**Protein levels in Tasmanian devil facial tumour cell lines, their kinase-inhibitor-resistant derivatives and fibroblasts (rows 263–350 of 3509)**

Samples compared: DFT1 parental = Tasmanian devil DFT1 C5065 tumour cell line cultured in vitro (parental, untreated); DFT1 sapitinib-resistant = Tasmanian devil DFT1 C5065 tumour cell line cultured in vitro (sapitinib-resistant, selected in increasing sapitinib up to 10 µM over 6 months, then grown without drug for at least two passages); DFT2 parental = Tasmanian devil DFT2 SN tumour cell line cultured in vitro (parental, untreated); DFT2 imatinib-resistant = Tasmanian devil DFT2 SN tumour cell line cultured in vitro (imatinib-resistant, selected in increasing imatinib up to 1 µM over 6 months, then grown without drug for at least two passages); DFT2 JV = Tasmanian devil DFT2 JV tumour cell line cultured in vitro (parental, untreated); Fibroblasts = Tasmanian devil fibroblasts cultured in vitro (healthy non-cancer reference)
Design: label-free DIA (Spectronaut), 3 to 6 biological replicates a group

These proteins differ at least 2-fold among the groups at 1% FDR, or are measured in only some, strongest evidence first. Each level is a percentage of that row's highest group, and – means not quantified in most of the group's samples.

symbol,description,DFT1 parental,DFT1 sapitinib-resistant,DFT2 parental,DFT2 imatinib-resistant,DFT2 JV,Fibroblasts
FUT8,"Alpha-(1,6)-fucosyltransferase",36,29,11,16,16,100
SLC39A14,Solute carrier family 39 member 14,9,8,46,100,43,32
NCALD,Neurocalcin delta,13,14,86,79,100,7
HIP1R,Huntingtin interacting protein 1 related,81,100,18,30,15,19
GLB1,Beta-galactosidase,14,15,51,40,61,100
SMIM20,Small integral membrane protein 20,97,100,18,8,21,20
DMXL1,Dmx like 1,100,92,21,22,24,21
PARVG,Parvin gamma,82,100,13,13,20,–
A0A7N4NKZ3,Microtubule associated protein 4,13,10,100,82,43,42
ETS1,"ETS proto-oncogene 1, transcription factor",25,12,90,100,84,39
NDUFA10,"NADH dehydrogenase [ubiquinone] 1 alpha subcomplex subunit 10, mitochondrial",18,21,100,94,78,71
CTTN,Cortactin,25,23,21,14,20,100
ARPC1A,Actin-related protein 2/3 complex subunit,13,15,36,34,28,100
TTYH2,Protein tweety homolog,19,11,95,100,80,21
CLGN,Calmegin,100,90,16,21,33,49
KIF21A,Kinesin motor domain-containing protein,55,62,100,60,65,12
PPIB,Peptidyl-prolyl cis-trans isomerase,16,20,30,33,31,100
SLC9A3R2,Na(+)/H(+) exchange regulatory cofactor NHE-RF,45,30,100,75,82,10
WNK4,non-specific serine/threonine protein kinase,18,100,2,5,6,3
SEPTIN8,Septin,39,26,85,100,65,15
MMUT,"Methylmalonyl-CoA mutase, mitochondrial",81,100,40,42,34,16
MSN,FERM domain-containing protein,21,26,88,100,91,99
A0A7N4PPC7,Clathrin adaptor alpha-adaptin appendage C-terminal subdomain domain-containing protein,43,54,100,86,99,19
PALM2AKAP2,A-kinase anchor protein 2 C-terminal domain-containing protein,19,16,36,21,32,100
PIK3C2B,Phosphatidylinositol-4-phosphate 3-kinase catalytic subunit type 2 beta,5,13,19,8,13,100
HDGFL3,HDGF like 3,100,92,11,25,19,62
BNIP2,BCL2 interacting protein 2,15,17,21,19,22,100
RPL22L1,Ribosomal protein L22 like 1,13,19,98,100,96,90
LTA4H,Leukotriene A(4) hydrolase,100,84,62,75,51,18
SHROOM4,Shroom family member 4,91,100,15,15,13,10
ETFB,Electron transfer flavoprotein subunit beta,100,94,25,23,26,38
FARP2,"FERM, ARH/RhoGEF and pleckstrin domain protein 2",83,61,22,11,21,100
ITM2C,Integral membrane protein 2,13,10,31,100,29,8
MYO1B,Myosin IB,12,7,10,13,16,100
G3WSQ4,Uncharacterized protein,16,28,100,55,93,8
PDCD2,MYND-type domain-containing protein,16,15,28,39,29,100
CD99,CD99 molecule (Xg blood group),7,7,12,9,10,100
A0A7N4P054,Nudix hydrolase domain-containing protein,100,75,23,16,22,88
MYO1D,Myosin ID,10,12,11,3,10,100
A0A7N4PGY2,IF rod domain-containing protein,17,27,100,56,96,8
NOTCH3,Notch receptor 3,15,16,55,100,53,20
BICD2,BICD cargo adaptor 2,25,32,100,81,99,46
LIMS2,LIM and senescent cell antigen-like-containing domain protein,14,10,24,11,18,100
CEBPB,CCAAT enhancer binding protein beta,35,38,16,11,14,100
HDAC4,Histone deacetylase,85,100,15,20,28,34
A0A7N4NPP8,Lymphocyte specific protein 1,–,–,24,8,15,100
EIF2AK2,Eukaryotic translation initiation factor 2 alpha kinase 2,18,25,73,64,59,100
DIP2C,Disco interacting protein 2 homolog C,100,94,19,20,20,22
RBMS2,RNA binding motif single stranded interacting protein 2,21,17,84,100,74,77
TRUB1,tRNA pseudouridine(55) synthase,100,87,22,26,25,19
H6PD,Hexose-6-phosphate dehydrogenase/glucose 1-dehydrogenase,75,58,92,100,74,16
EPRS1,Glutamyl-tRNA synthetase,27,28,29,30,26,100
ALAD,Delta-aminolevulinic acid dehydratase,28,29,19,18,15,100
L1CAM,L1 cell adhesion molecule,9,7,100,32,43,10
DDX55,ATP-dependent RNA helicase,100,49,21,27,24,15
CETN2,EF-hand domain-containing protein,100,86,29,29,32,17
PPTC7,Protein phosphatase,75,100,21,24,21,23
FAM3C,ILEI/PANDER domain-containing protein,91,100,25,19,34,36
PRDX3,Peroxiredoxin 3,100,77,39,52,38,16
ACYP2,Acylphosphatase,100,98,12,16,28,26
EVL,Enah/Vasp-like,80,100,15,23,18,69
SORCS2,Sortilin related VPS10 domain containing receptor 2,9,9,100,77,96,34
DDAH2,dimethylargininase,54,48,83,93,100,19
ARHGAP36,Rho-GAP domain-containing protein,11,100,9,3,6,2
PDIA3,Protein disulfide-isomerase,22,21,43,47,47,100
NDUFS4,"NADH dehydrogenase [ubiquinone] iron-sulfur protein 4, mitochondrial",21,21,100,96,76,69
SGSH,N-sulfoglucosamine sulfohydrolase,13,14,24,14,34,100
NCOA4,Nuclear coactivator domain-containing protein,12,16,9,21,9,100
SNTB2,Syntrophin beta 2,16,15,35,22,38,100
BLVRB,Biliverdin reductase B,11,7,100,42,52,78
NKD1,Protein naked cuticle homolog,87,100,13,27,13,–
LOC100930609,DJ-1/PfpI domain-containing protein,22,31,98,100,80,71
GPX8,Glutathione peroxidase,21,20,45,51,41,100
CTSZ,cathepsin X,54,54,19,16,27,100
GAB1,GRB2 associated binding protein 1,94,57,100,82,94,15
NRP2,Neuropilin,9,13,69,100,80,63
DAB1,DAB adaptor protein 1,100,78,–,–,6,–
THY1,Thy-1 cell surface antigen,20,3,54,40,86,100
PLA2G6,phospholipase A2,100,96,38,66,50,18
LPCAT4,Phospholipid/glycerol acyltransferase domain-containing protein,34,41,11,18,18,100
SH3KBP1,SH3 domain containing kinase binding protein 1,14,16,100,81,73,52
ABLIM1,Actin binding LIM protein 1,8,10,100,72,73,10
SLC12A4,Solute carrier family 12 member 4,18,29,100,76,81,66
CADM4,Cell adhesion molecule 4,12,7,75,100,69,21
RAB3GAP2,RAB3 GTPase activating non-catalytic protein subunit 2,27,26,22,25,25,100
NEDD4L,HECT-type E3 ubiquitin transferase,10,8,10,11,19,100
PDE2A,Phosphodiesterase,76,100,4,18,22,36
SERPINH1,Serpin H1,22,19,38,38,46,100